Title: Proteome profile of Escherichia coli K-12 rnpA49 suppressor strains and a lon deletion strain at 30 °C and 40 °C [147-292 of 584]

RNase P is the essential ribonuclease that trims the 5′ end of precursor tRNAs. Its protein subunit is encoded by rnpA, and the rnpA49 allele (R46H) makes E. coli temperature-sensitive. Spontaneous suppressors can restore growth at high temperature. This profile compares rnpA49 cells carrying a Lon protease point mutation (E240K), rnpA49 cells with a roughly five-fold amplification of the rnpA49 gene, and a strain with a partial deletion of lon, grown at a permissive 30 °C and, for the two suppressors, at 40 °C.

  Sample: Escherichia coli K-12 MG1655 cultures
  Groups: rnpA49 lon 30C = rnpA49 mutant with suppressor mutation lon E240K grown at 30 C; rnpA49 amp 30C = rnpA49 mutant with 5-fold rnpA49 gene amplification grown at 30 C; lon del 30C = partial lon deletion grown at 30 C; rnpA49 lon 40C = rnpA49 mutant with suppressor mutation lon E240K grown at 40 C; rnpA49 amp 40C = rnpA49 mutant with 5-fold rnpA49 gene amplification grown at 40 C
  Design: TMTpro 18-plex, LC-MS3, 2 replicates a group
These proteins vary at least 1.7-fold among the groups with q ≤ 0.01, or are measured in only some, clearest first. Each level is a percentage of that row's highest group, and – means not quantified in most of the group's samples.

  cbl HTH-type transcriptional regulator cbl: rnpA49 lon 30C = 38, rnpA49 amp 30C = 100, lon del 30C = 38, rnpA49 lon 40C = 32, rnpA49 amp 40C = 89
  gatD Galactitol 1-phosphate 5-dehydrogenase: rnpA49 lon 30C = 42, rnpA49 amp 30C = 100, lon del 30C = 33, rnpA49 lon 40C = 28, rnpA49 amp 40C = 73
  ddpA Probable D,D-dipeptide-binding periplasmic protein DdpA: rnpA49 lon 30C = 32, rnpA49 amp 30C = 100, lon del 30C = 35, rnpA49 lon 40C = 32, rnpA49 amp 40C = 88
  mscS Small-conductance mechanosensitive channel: rnpA49 lon 30C = 44, rnpA49 amp 30C = 35, lon del 30C = 38, rnpA49 lon 40C = 100, rnpA49 amp 40C = 73
  astE Succinylglutamate desuccinylase: rnpA49 lon 30C = 31, rnpA49 amp 30C = 100, lon del 30C = 31, rnpA49 lon 40C = 25, rnpA49 amp 40C = 54
  yciN Protein YciN: rnpA49 lon 30C = 54, rnpA49 amp 30C = 36, lon del 30C = 39, rnpA49 lon 40C = 100, rnpA49 amp 40C = 63
  rnr Ribonuclease R: rnpA49 lon 30C = 64, rnpA49 amp 30C = 57, lon del 30C = 36, rnpA49 lon 40C = 100, rnpA49 amp 40C = 65
  gfcE Putative polysaccharide export protein GfcE: rnpA49 lon 30C = 24, rnpA49 amp 30C = 26, lon del 30C = 22, rnpA49 lon 40C = 95, rnpA49 amp 40C = 100
  clpA ATP-dependent Clp protease ATP-binding subunit ClpA: rnpA49 lon 30C = 47, rnpA49 amp 30C = 36, lon del 30C = 40, rnpA49 lon 40C = 100, rnpA49 amp 40C = 60
  entE Enterobactin synthase component E: rnpA49 lon 30C = 75, rnpA49 amp 30C = 100, lon del 30C = 52, rnpA49 lon 40C = 28, rnpA49 amp 40C = 54
  entB Enterobactin synthase component B: rnpA49 lon 30C = 84, rnpA49 amp 30C = 100, lon del 30C = 60, rnpA49 lon 40C = 33, rnpA49 amp 40C = 51
  yfdH Prophage bactoprenol glucosyl transferase homolog: rnpA49 lon 30C = 73, rnpA49 amp 30C = 71, lon del 30C = 100, rnpA49 lon 40C = 39, rnpA49 amp 40C = 49
  yqjH NADPH-dependent ferric-chelate reductase: rnpA49 lon 30C = 28, rnpA49 amp 30C = 27, lon del 30C = 24, rnpA49 lon 40C = 100, rnpA49 amp 40C = 65
  chiA Probable bifunctional chitinase/lysozyme: rnpA49 lon 30C = 63, rnpA49 amp 30C = 71, lon del 30C = 33, rnpA49 lon 40C = 81, rnpA49 amp 40C = 100
  astA Arginine N-succinyltransferase: rnpA49 lon 30C = 41, rnpA49 amp 30C = 100, lon del 30C = 32, rnpA49 lon 40C = 32, rnpA49 amp 40C = 84
  yfdI Uncharacterized protein YfdI: rnpA49 lon 30C = 69, rnpA49 amp 30C = 60, lon del 30C = 100, rnpA49 lon 40C = 22, rnpA49 amp 40C = 18
  bluF Blue light- and temperature-regulated antirepressor BluF: rnpA49 lon 30C = 82, rnpA49 amp 30C = 100, lon del 30C = 69, rnpA49 lon 40C = 24, rnpA49 amp 40C = 29
  yajQ Nucleotide-binding protein YajQ: rnpA49 lon 30C = 49, rnpA49 amp 30C = 41, lon del 30C = 44, rnpA49 lon 40C = 100, rnpA49 amp 40C = 71
  preA NAD-dependent dihydropyrimidine dehydrogenase subunit PreA: rnpA49 lon 30C = 100, rnpA49 amp 30C = 43, lon del 30C = 70, rnpA49 lon 40C = 52, rnpA49 amp 40C = 27
  mtfA Mlc titration factor A: rnpA49 lon 30C = 30, rnpA49 amp 30C = 94, lon del 30C = 71, rnpA49 lon 40C = 39, rnpA49 amp 40C = 100
  fadH 2,4-dienoyl-CoA reductase [(2E)-enoyl-CoA-producing]: rnpA49 lon 30C = 45, rnpA49 amp 30C = 100, lon del 30C = 41, rnpA49 lon 40C = 43, rnpA49 amp 40C = 89
  nei Endonuclease 8: rnpA49 lon 30C = 45, rnpA49 amp 30C = 30, lon del 30C = 43, rnpA49 lon 40C = 100, rnpA49 amp 40C = 67
  mdh Malate dehydrogenase: rnpA49 lon 30C = 54, rnpA49 amp 30C = 78, lon del 30C = 37, rnpA49 lon 40C = 90, rnpA49 amp 40C = 100
  smrA Probable DNA endonuclease SmrA: rnpA49 lon 30C = 40, rnpA49 amp 30C = 32, lon del 30C = 36, rnpA49 lon 40C = 100, rnpA49 amp 40C = 58
  dosC Diguanylate cyclase DosC: rnpA49 lon 30C = 45, rnpA49 amp 30C = 100, lon del 30C = 69, rnpA49 lon 40C = 28, rnpA49 amp 40C = 71
  yoaA ATP-dependent DNA helicase YoaA: rnpA49 lon 30C = 91, rnpA49 amp 30C = 87, lon del 30C = 100, rnpA49 lon 40C = 43, rnpA49 amp 40C = 36
  prpD 2-methylcitrate dehydratase: rnpA49 lon 30C = 38, rnpA49 amp 30C = 100, lon del 30C = 32, rnpA49 lon 40C = 32, rnpA49 amp 40C = 89
  bhsA Multiple stress resistance protein BhsA: rnpA49 lon 30C = 68, rnpA49 amp 30C = 60, lon del 30C = 23, rnpA49 lon 40C = 84, rnpA49 amp 40C = 100
  yhhM Uncharacterized protein YhhM: rnpA49 lon 30C = 39, rnpA49 amp 30C = 39, lon del 30C = 40, rnpA49 lon 40C = 100, rnpA49 amp 40C = 79
  galS HTH-type transcriptional regulator GalS: rnpA49 lon 30C = 56, rnpA49 amp 30C = 100, lon del 30C = 75, rnpA49 lon 40C = 32, rnpA49 amp 40C = 95
  paoB Aldehyde oxidoreductase FAD-binding subunit PaoB: rnpA49 lon 30C = 89, rnpA49 amp 30C = 56, lon del 30C = 100, rnpA49 lon 40C = 56, rnpA49 amp 40C = 34
  efeB Deferrochelatase: rnpA49 lon 30C = 67, rnpA49 amp 30C = 67, lon del 30C = 32, rnpA49 lon 40C = 83, rnpA49 amp 40C = 100
  prlF Antitoxin PrlF: rnpA49 lon 30C = 45, rnpA49 amp 30C = 34, lon del 30C = 37, rnpA49 lon 40C = 100, rnpA49 amp 40C = 71
  rbsA Ribose import ATP-binding protein RbsA: rnpA49 lon 30C = 44, rnpA49 amp 30C = 100, lon del 30C = 93, rnpA49 lon 40C = 26, rnpA49 amp 40C = 72
  ybjD Uncharacterized protein YbjD: rnpA49 lon 30C = 37, rnpA49 amp 30C = 56, lon del 30C = 38, rnpA49 lon 40C = 84, rnpA49 amp 40C = 100
  nemA N-ethylmaleimide reductase: rnpA49 lon 30C = 86, rnpA49 amp 30C = 55, lon del 30C = 100, rnpA49 lon 40C = 68, rnpA49 amp 40C = 38
  gatC PTS system galactitol-specific EIIC component: rnpA49 lon 30C = 33, rnpA49 amp 30C = 100, lon del 30C = 29, rnpA49 lon 40C = 34, rnpA49 amp 40C = 88
  spy Periplasmic chaperone Spy: rnpA49 lon 30C = 63, rnpA49 amp 30C = 100, lon del 30C = 69, rnpA49 lon 40C = 39, rnpA49 amp 40C = 65
  nlpA Lipoprotein 28: rnpA49 lon 30C = 41, rnpA49 amp 30C = 89, lon del 30C = 33, rnpA49 lon 40C = 47, rnpA49 amp 40C = 100
  ygiM Uncharacterized protein YgiM: rnpA49 lon 30C = 46, rnpA49 amp 30C = 35, lon del 30C = 48, rnpA49 lon 40C = 100, rnpA49 amp 40C = 50
  idnO 5-keto-D-gluconate 5-reductase: rnpA49 lon 30C = 37, rnpA49 amp 30C = 92, lon del 30C = 35, rnpA49 lon 40C = 47, rnpA49 amp 40C = 100
  ilvD Dihydroxy-acid dehydratase: rnpA49 lon 30C = 52, rnpA49 amp 30C = 75, lon del 30C = 41, rnpA49 lon 40C = 82, rnpA49 amp 40C = 100
  yagE Putative 2-dehydro-3-deoxy-D-gluconate aldolase YagE: rnpA49 lon 30C = 56, rnpA49 amp 30C = 100, lon del 30C = 28, rnpA49 lon 40C = 49, rnpA49 amp 40C = 60
  entA 2,3-dihydro-2,3-dihydroxybenzoate dehydrogenase: rnpA49 lon 30C = 83, rnpA49 amp 30C = 100, lon del 30C = 52, rnpA49 lon 40C = 31, rnpA49 amp 40C = 52
  rnlA mRNA endoribonuclease toxin LS: rnpA49 lon 30C = 83, rnpA49 amp 30C = 100, lon del 30C = 67, rnpA49 lon 40C = 31, rnpA49 amp 40C = 49
  alaC Glutamate-pyruvate aminotransferase AlaC: rnpA49 lon 30C = 44, rnpA49 amp 30C = 100, lon del 30C = 41, rnpA49 lon 40C = 58, rnpA49 amp 40C = 95
  sufS Cysteine desulfurase: rnpA49 lon 30C = 80, rnpA49 amp 30C = 40, lon del 30C = 100, rnpA49 lon 40C = 73, rnpA49 amp 40C = 36
  yicH AsmA family protein YicH: rnpA49 lon 30C = 47, rnpA49 amp 30C = 51, lon del 30C = 41, rnpA49 lon 40C = 100, rnpA49 amp 40C = 92
  rlmG Ribosomal RNA large subunit methyltransferase G: rnpA49 lon 30C = 84, rnpA49 amp 30C = 72, lon del 30C = 100, rnpA49 lon 40C = 42, rnpA49 amp 40C = 37
  cydA Cytochrome bd-I ubiquinol oxidase subunit 1: rnpA49 lon 30C = 66, rnpA49 amp 30C = 39, lon del 30C = 61, rnpA49 lon 40C = 100, rnpA49 amp 40C = 60
  ybaK Cys-tRNA(Pro)/Cys-tRNA(Cys) deacylase YbaK: rnpA49 lon 30C = 52, rnpA49 amp 30C = 40, lon del 30C = 45, rnpA49 lon 40C = 100, rnpA49 amp 40C = 75
  ycjX Ras-like GTPase YcjX: rnpA49 lon 30C = 40, rnpA49 amp 30C = 39, lon del 30C = 48, rnpA49 lon 40C = 100, rnpA49 amp 40C = 62
  speA Biosynthetic arginine decarboxylase: rnpA49 lon 30C = 98, rnpA49 amp 30C = 75, lon del 30C = 100, rnpA49 lon 40C = 48, rnpA49 amp 40C = 43
  ydgJ Uncharacterized oxidoreductase YdgJ: rnpA49 lon 30C = 92, rnpA49 amp 30C = 65, lon del 30C = 100, rnpA49 lon 40C = 58, rnpA49 amp 40C = 41
  dhaM PEP-dependent dihydroxyacetone kinase, phosphoryl donor subunit DhaM: rnpA49 lon 30C = 77, rnpA49 amp 30C = 82, lon del 30C = 100, rnpA49 lon 40C = 30, rnpA49 amp 40C = 47
  yegR Uncharacterized protein YegR: rnpA49 lon 30C = 43, rnpA49 amp 30C = 62, lon del 30C = 31, rnpA49 lon 40C = 56, rnpA49 amp 40C = 100
  nfsB Oxygen-insensitive NAD(P)H nitroreductase: rnpA49 lon 30C = 77, rnpA49 amp 30C = 41, lon del 30C = 100, rnpA49 lon 40C = 74, rnpA49 amp 40C = 43
  ahpF Alkyl hydroperoxide reductase subunit F: rnpA49 lon 30C = 57, rnpA49 amp 30C = 42, lon del 30C = 45, rnpA49 lon 40C = 100, rnpA49 amp 40C = 62
  dnaA Chromosomal replication initiator protein DnaA: rnpA49 lon 30C = 42, rnpA49 amp 30C = 100, lon del 30C = 35, rnpA49 lon 40C = 42, rnpA49 amp 40C = 79
  yghA Uncharacterized oxidoreductase YghA: rnpA49 lon 30C = 88, rnpA49 amp 30C = 42, lon del 30C = 100, rnpA49 lon 40C = 87, rnpA49 amp 40C = 39
  betT High-affinity choline transport protein: rnpA49 lon 30C = 100, rnpA49 amp 30C = 76, lon del 30C = 84, rnpA49 lon 40C = 39, rnpA49 amp 40C = 42
  gcd Quinoprotein glucose dehydrogenase: rnpA49 lon 30C = 100, rnpA49 amp 30C = 70, lon del 30C = 65, rnpA49 lon 40C = 52, rnpA49 amp 40C = 39
  yehR Uncharacterized lipoprotein YehR: rnpA49 lon 30C = 51, rnpA49 amp 30C = 64, lon del 30C = 22, rnpA49 lon 40C = 100, rnpA49 amp 40C = 88
  cysH Phosphoadenosine 5'-phosphosulfate reductase: rnpA49 lon 30C = 56, rnpA49 amp 30C = 100, lon del 30C = 49, rnpA49 lon 40C = 40, rnpA49 amp 40C = 69
  rlmJ Ribosomal RNA large subunit methyltransferase J: rnpA49 lon 30C = 77, rnpA49 amp 30C = 76, lon del 30C = 100, rnpA49 lon 40C = 45, rnpA49 amp 40C = 44
  ndh Type II NADH:quinone oxidoreductase: rnpA49 lon 30C = 73, rnpA49 amp 30C = 43, lon del 30C = 66, rnpA49 lon 40C = 100, rnpA49 amp 40C = 62
  sufD Iron-sulfur cluster assembly protein SufD: rnpA49 lon 30C = 93, rnpA49 amp 30C = 44, lon del 30C = 100, rnpA49 lon 40C = 90, rnpA49 amp 40C = 47
  malM Maltose operon periplasmic protein: rnpA49 lon 30C = 69, rnpA49 amp 30C = 100, lon del 30C = 32, rnpA49 lon 40C = 68, rnpA49 amp 40C = 71
  wbbL Rhamnosyltransferase WbbL: rnpA49 lon 30C = 100, rnpA49 amp 30C = 78, lon del 30C = 83, rnpA49 lon 40C = 35, rnpA49 amp 40C = 34
  znuA High-affinity zinc uptake system protein ZnuA: rnpA49 lon 30C = 66, rnpA49 amp 30C = 58, lon del 30C = 100, rnpA49 lon 40C = 39, rnpA49 amp 40C = 38
  bsmA Lipoprotein BsmA: rnpA49 lon 30C = 39, rnpA49 amp 30C = 91, lon del 30C = 41, rnpA49 lon 40C = 44, rnpA49 amp 40C = 100
  ebgA Evolved beta-galactosidase subunit alpha: rnpA49 lon 30C = 47, rnpA49 amp 30C = 60, lon del 30C = 100, rnpA49 lon 40C = 32, rnpA49 amp 40C = 61
  leuB 3-isopropylmalate dehydrogenase: rnpA49 lon 30C = 38, rnpA49 amp 30C = 51, lon del 30C = 39, rnpA49 lon 40C = 100, rnpA49 amp 40C = 90
  entC Isochorismate synthase EntC: rnpA49 lon 30C = 92, rnpA49 amp 30C = 100, lon del 30C = 54, rnpA49 lon 40C = 32, rnpA49 amp 40C = 58
  ansP L-asparagine permease: rnpA49 lon 30C = 64, rnpA49 amp 30C = 41, lon del 30C = 100, rnpA49 lon 40C = 33, rnpA49 amp 40C = 27
  ugpB sn-glycerol-3-phosphate-binding periplasmic protein UgpB: rnpA49 lon 30C = 49, rnpA49 amp 30C = 100, lon del 30C = 45, rnpA49 lon 40C = 49, rnpA49 amp 40C = 93
  pyrB Aspartate carbamoyltransferase catalytic subunit: rnpA49 lon 30C = 100, rnpA49 amp 30C = 90, lon del 30C = 25, rnpA49 lon 40C = 87, rnpA49 amp 40C = 75
  treA Periplasmic trehalase: rnpA49 lon 30C = 54, rnpA49 amp 30C = 100, lon del 30C = 46, rnpA49 lon 40C = 53, rnpA49 amp 40C = 94
  sufC Probable ATP-dependent transporter SufC: rnpA49 lon 30C = 90, rnpA49 amp 30C = 45, lon del 30C = 90, rnpA49 lon 40C = 100, rnpA49 amp 40C = 52
  mrr Type IV methyl-directed restriction enzyme EcoKMrr: rnpA49 lon 30C = 40, rnpA49 amp 30C = 46, lon del 30C = 40, rnpA49 lon 40C = 100, rnpA49 amp 40C = 77
  feoA Fe(2+) transport protein A: rnpA49 lon 30C = 50, rnpA49 amp 30C = 54, lon del 30C = 37, rnpA49 lon 40C = 100, rnpA49 amp 40C = 98
  clpB Chaperone protein ClpB: rnpA49 lon 30C = 71, rnpA49 amp 30C = 39, lon del 30C = 75, rnpA49 lon 40C = 100, rnpA49 amp 40C = 57
  yahO Uncharacterized protein YahO: rnpA49 lon 30C = 54, rnpA49 amp 30C = 100, lon del 30C = 44, rnpA49 lon 40C = 59, rnpA49 amp 40C = 80
  lldD L-lactate dehydrogenase: rnpA49 lon 30C = 47, rnpA49 amp 30C = 100, lon del 30C = 46, rnpA49 lon 40C = 43, rnpA49 amp 40C = 82
  hyaE Hydrogenase-1 operon protein HyaE: rnpA49 lon 30C = 62, rnpA49 amp 30C = 49, lon del 30C = 100, rnpA49 lon 40C = 43, rnpA49 amp 40C = 36
  yniB Uncharacterized protein YniB: rnpA49 lon 30C = 57, rnpA49 amp 30C = 57, lon del 30C = 40, rnpA49 lon 40C = 100, rnpA49 amp 40C = 84
  psuG Pseudouridine-5'-phosphate glycosidase: rnpA49 lon 30C = 38, rnpA49 amp 30C = 100, lon del 30C = 38, rnpA49 lon 40C = 45, rnpA49 amp 40C = 98
  yoaE UPF0053 inner membrane protein YoaE: rnpA49 lon 30C = 46, rnpA49 amp 30C = 48, lon del 30C = 38, rnpA49 lon 40C = 100, rnpA49 amp 40C = 91
  htpG Chaperone protein HtpG: rnpA49 lon 30C = 47, rnpA49 amp 30C = 39, lon del 30C = 55, rnpA49 lon 40C = 100, rnpA49 amp 40C = 64
  narY Respiratory nitrate reductase 2 beta chain: rnpA49 lon 30C = 48, rnpA49 amp 30C = 100, lon del 30C = 40, rnpA49 lon 40C = 47, rnpA49 amp 40C = 96
  lrp Leucine-responsive regulatory protein: rnpA49 lon 30C = 54, rnpA49 amp 30C = 59, lon del 30C = 44, rnpA49 lon 40C = 100, rnpA49 amp 40C = 91
  pspB Phage shock protein B: rnpA49 lon 30C = 55, rnpA49 amp 30C = 51, lon del 30C = 41, rnpA49 lon 40C = 100, rnpA49 amp 40C = 85
  gltA Citrate synthase: rnpA49 lon 30C = 53, rnpA49 amp 30C = 100, lon del 30C = 45, rnpA49 lon 40C = 58, rnpA49 amp 40C = 98
  sufA Iron-sulfur cluster assembly protein SufA: rnpA49 lon 30C = 62, rnpA49 amp 30C = 37, lon del 30C = 100, rnpA49 lon 40C = 79, rnpA49 amp 40C = 47
  ycaO Ribosomal protein S12 methylthiotransferase accessory factor YcaO: rnpA49 lon 30C = 97, rnpA49 amp 30C = 88, lon del 30C = 100, rnpA49 lon 40C = 46, rnpA49 amp 40C = 48
  fdoG Formate dehydrogenase-O major subunit: rnpA49 lon 30C = 66, rnpA49 amp 30C = 100, lon del 30C = 66, rnpA49 lon 40C = 40, rnpA49 amp 40C = 65
  mdaB NADPH:quinone oxidoreductase MdaB: rnpA49 lon 30C = 62, rnpA49 amp 30C = 44, lon del 30C = 77, rnpA49 lon 40C = 100, rnpA49 amp 40C = 69
  pdxK Pyridoxine/pyridoxal/pyridoxamine kinase: rnpA49 lon 30C = 54, rnpA49 amp 30C = 41, lon del 30C = 40, rnpA49 lon 40C = 100, rnpA49 amp 40C = 65
  narP Nitrate/nitrite response regulator protein NarP: rnpA49 lon 30C = 50, rnpA49 amp 30C = 41, lon del 30C = 39, rnpA49 lon 40C = 100, rnpA49 amp 40C = 83
  ilvG Acetolactate synthase isozyme 2 large subunit: rnpA49 lon 30C = 44, rnpA49 amp 30C = 37, lon del 30C = 61, rnpA49 lon 40C = 100, rnpA49 amp 40C = 40
  ydcT Uncharacterized ABC transporter ATP-binding protein YdcT: rnpA49 lon 30C = 46, rnpA49 amp 30C = 100, lon del 30C = 34, rnpA49 lon 40C = 39, rnpA49 amp 40C = 75
  fes Iron(III) enterobactin esterase: rnpA49 lon 30C = 85, rnpA49 amp 30C = 100, lon del 30C = 63, rnpA49 lon 40C = 34, rnpA49 amp 40C = 39
  fecE Fe(3+) dicitrate transport ATP-binding protein FecE: rnpA49 lon 30C = 73, rnpA49 amp 30C = 60, lon del 30C = 100, rnpA49 lon 40C = 36, rnpA49 amp 40C = 40
  mlaA Intermembrane phospholipid transport system lipoprotein MlaA: rnpA49 lon 30C = 61, rnpA49 amp 30C = 44, lon del 30C = 47, rnpA49 lon 40C = 100, rnpA49 amp 40C = 63
  rsd Regulator of sigma D: rnpA49 lon 30C = 38, rnpA49 amp 30C = 94, lon del 30C = 56, rnpA49 lon 40C = 40, rnpA49 amp 40C = 100
  macA Macrolide export protein MacA: rnpA49 lon 30C = 49, rnpA49 amp 30C = 48, lon del 30C = 46, rnpA49 lon 40C = 100, rnpA49 amp 40C = 79
  carB Carbamoyl phosphate synthase large chain: rnpA49 lon 30C = 80, rnpA49 amp 30C = 100, lon del 30C = 76, rnpA49 lon 40C = 57, rnpA49 amp 40C = 41
  paoC Aldehyde oxidoreductase molybdenum-binding subunit PaoC: rnpA49 lon 30C = 88, rnpA49 amp 30C = 53, lon del 30C = 100, rnpA49 lon 40C = 61, rnpA49 amp 40C = 41
  gatY D-tagatose-1,6-bisphosphate aldolase subunit GatY: rnpA49 lon 30C = 54, rnpA49 amp 30C = 100, lon del 30C = 40, rnpA49 lon 40C = 43, rnpA49 amp 40C = 83
  yqhA UPF0114 protein YqhA: rnpA49 lon 30C = 50, rnpA49 amp 30C = 43, lon del 30C = 31, rnpA49 lon 40C = 100, rnpA49 amp 40C = 73
  nfrA Bacteriophage adsorption protein A: rnpA49 lon 30C = 47, rnpA49 amp 30C = 58, lon del 30C = 45, rnpA49 lon 40C = 87, rnpA49 amp 40C = 100
  grpE Protein GrpE: rnpA49 lon 30C = 61, rnpA49 amp 30C = 46, lon del 30C = 71, rnpA49 lon 40C = 100, rnpA49 amp 40C = 61
  mliC Membrane-bound lysozyme inhibitor of C-type lysozyme: rnpA49 lon 30C = 43, rnpA49 amp 30C = 46, lon del 30C = 42, rnpA49 lon 40C = 100, rnpA49 amp 40C = 86
  yqeA Carbamate kinase-like protein YqeA: rnpA49 lon 30C = 55, rnpA49 amp 30C = 89, lon del 30C = 40, rnpA49 lon 40C = 85, rnpA49 amp 40C = 100
  lrhA Probable HTH-type transcriptional regulator LrhA: rnpA49 lon 30C = 49, rnpA49 amp 30C = 51, lon del 30C = 40, rnpA49 lon 40C = 96, rnpA49 amp 40C = 100
  ynaI Low conductance mechanosensitive channel YnaI: rnpA49 lon 30C = 42, rnpA49 amp 30C = 38, lon del 30C = 40, rnpA49 lon 40C = 100, rnpA49 amp 40C = 89
  rsmF Ribosomal RNA small subunit methyltransferase F: rnpA49 lon 30C = 91, rnpA49 amp 30C = 61, lon del 30C = 100, rnpA49 lon 40C = 55, rnpA49 amp 40C = 42
  pyrG CTP synthase: rnpA49 lon 30C = 74, rnpA49 amp 30C = 75, lon del 30C = 100, rnpA49 lon 40C = 48, rnpA49 amp 40C = 48
  ybiU Uncharacterized protein YbiU: rnpA49 lon 30C = 63, rnpA49 amp 30C = 84, lon del 30C = 100, rnpA49 lon 40C = 46, rnpA49 amp 40C = 67
  clsA Cardiolipin synthase A: rnpA49 lon 30C = 53, rnpA49 amp 30C = 56, lon del 30C = 44, rnpA49 lon 40C = 100, rnpA49 amp 40C = 90
  malT HTH-type transcriptional regulator MalT: rnpA49 lon 30C = 54, rnpA49 amp 30C = 100, lon del 30C = 85, rnpA49 lon 40C = 33, rnpA49 amp 40C = 90
  pyrD Dihydroorotate dehydrogenase (quinone): rnpA49 lon 30C = 75, rnpA49 amp 30C = 58, lon del 30C = 100, rnpA49 lon 40C = 46, rnpA49 amp 40C = 37
  yjcE Uncharacterized Na(+)/H(+) exchanger YjcE: rnpA49 lon 30C = 42, rnpA49 amp 30C = 54, lon del 30C = 44, rnpA49 lon 40C = 100, rnpA49 amp 40C = 90
  glf UDP-galactopyranose mutase: rnpA49 lon 30C = 98, rnpA49 amp 30C = 91, lon del 30C = 100, rnpA49 lon 40C = 43, rnpA49 amp 40C = 45
  sthA Soluble pyridine nucleotide transhydrogenase: rnpA49 lon 30C = 62, rnpA49 amp 30C = 100, lon del 30C = 45, rnpA49 lon 40C = 46, rnpA49 amp 40C = 82
  bcsG Cellulose biosynthesis protein BcsG: rnpA49 lon 30C = 48, rnpA49 amp 30C = 100, lon del 30C = 66, rnpA49 lon 40C = 41, rnpA49 amp 40C = 89
  caiA Crotonobetainyl-CoA reductase: rnpA49 lon 30C = 55, rnpA49 amp 30C = 53, lon del 30C = 38, rnpA49 lon 40C = 100, rnpA49 amp 40C = 79
  ycgL Protein YcgL: rnpA49 lon 30C = 45, rnpA49 amp 30C = 41, lon del 30C = 44, rnpA49 lon 40C = 100, rnpA49 amp 40C = 71
  hsdS Type I restriction enzyme EcoKI specificity subunit: rnpA49 lon 30C = 77, rnpA49 amp 30C = 83, lon del 30C = 100, rnpA49 lon 40C = 38, rnpA49 amp 40C = 61
  cyoB Cytochrome bo(3) ubiquinol oxidase subunit 1: rnpA49 lon 30C = 86, rnpA49 amp 30C = 100, lon del 30C = 100, rnpA49 lon 40C = 41, rnpA49 amp 40C = 63
  groEL Chaperonin GroEL: rnpA49 lon 30C = 51, rnpA49 amp 30C = 48, lon del 30C = 59, rnpA49 lon 40C = 100, rnpA49 amp 40C = 70
  araF L-arabinose-binding periplasmic protein: rnpA49 lon 30C = 48, rnpA49 amp 30C = 100, lon del 30C = 45, rnpA49 lon 40C = 50, rnpA49 amp 40C = 94
  betB Betaine aldehyde dehydrogenase: rnpA49 lon 30C = 100, rnpA49 amp 30C = 80, lon del 30C = 75, rnpA49 lon 40C = 52, rnpA49 amp 40C = 49
  allR HTH-type transcriptional repressor AllR: rnpA49 lon 30C = 51, rnpA49 amp 30C = 50, lon del 30C = 49, rnpA49 lon 40C = 100, rnpA49 amp 40C = 88
  narG Respiratory nitrate reductase 1 alpha chain: rnpA49 lon 30C = 100, rnpA49 amp 30C = 45, lon del 30C = 70, rnpA49 lon 40C = 92, rnpA49 amp 40C = 42
  cysN Sulfate adenylyltransferase subunit 1: rnpA49 lon 30C = 53, rnpA49 amp 30C = 100, lon del 30C = 50, rnpA49 lon 40C = 39, rnpA49 amp 40C = 68
  sfsB Sugar fermentation stimulation protein B: rnpA49 lon 30C = 99, rnpA49 amp 30C = 64, lon del 30C = 100, rnpA49 lon 40C = 63, rnpA49 amp 40C = 42
  waaC Lipopolysaccharide heptosyltransferase 1: rnpA49 lon 30C = 70, rnpA49 amp 30C = 89, lon del 30C = 100, rnpA49 lon 40C = 39, rnpA49 amp 40C = 60
  ycgB Uncharacterized protein YcgB: rnpA49 lon 30C = 71, rnpA49 amp 30C = 100, lon del 30C = 75, rnpA49 lon 40C = 40, rnpA49 amp 40C = 59
  mglB D-galactose/methyl-galactoside binding periplasmic protein MglB: rnpA49 lon 30C = 56, rnpA49 amp 30C = 100, lon del 30C = 44, rnpA49 lon 40C = 56, rnpA49 amp 40C = 83
  pfkB ATP-dependent 6-phosphofructokinase isozyme 2: rnpA49 lon 30C = 62, rnpA49 amp 30C = 68, lon del 30C = 49, rnpA49 lon 40C = 100, rnpA49 amp 40C = 83
  ycjF UPF0283 membrane protein YcjF: rnpA49 lon 30C = 49, rnpA49 amp 30C = 44, lon del 30C = 52, rnpA49 lon 40C = 100, rnpA49 amp 40C = 73
  ycbX Uncharacterized protein YcbX: rnpA49 lon 30C = 94, rnpA49 amp 30C = 66, lon del 30C = 100, rnpA49 lon 40C = 65, rnpA49 amp 40C = 47
  cysG Siroheme synthase: rnpA49 lon 30C = 67, rnpA49 amp 30C = 73, lon del 30C = 100, rnpA49 lon 40C = 42, rnpA49 amp 40C = 59
  dhaL PEP-dependent dihydroxyacetone kinase, ADP-binding subunit DhaL: rnpA49 lon 30C = 78, rnpA49 amp 30C = 80, lon del 30C = 100, rnpA49 lon 40C = 46, rnpA49 amp 40C = 46
  yegU Uncharacterized protein YegU: rnpA49 lon 30C = 53, rnpA49 amp 30C = 39, lon del 30C = 44, rnpA49 lon 40C = 100, rnpA49 amp 40C = 64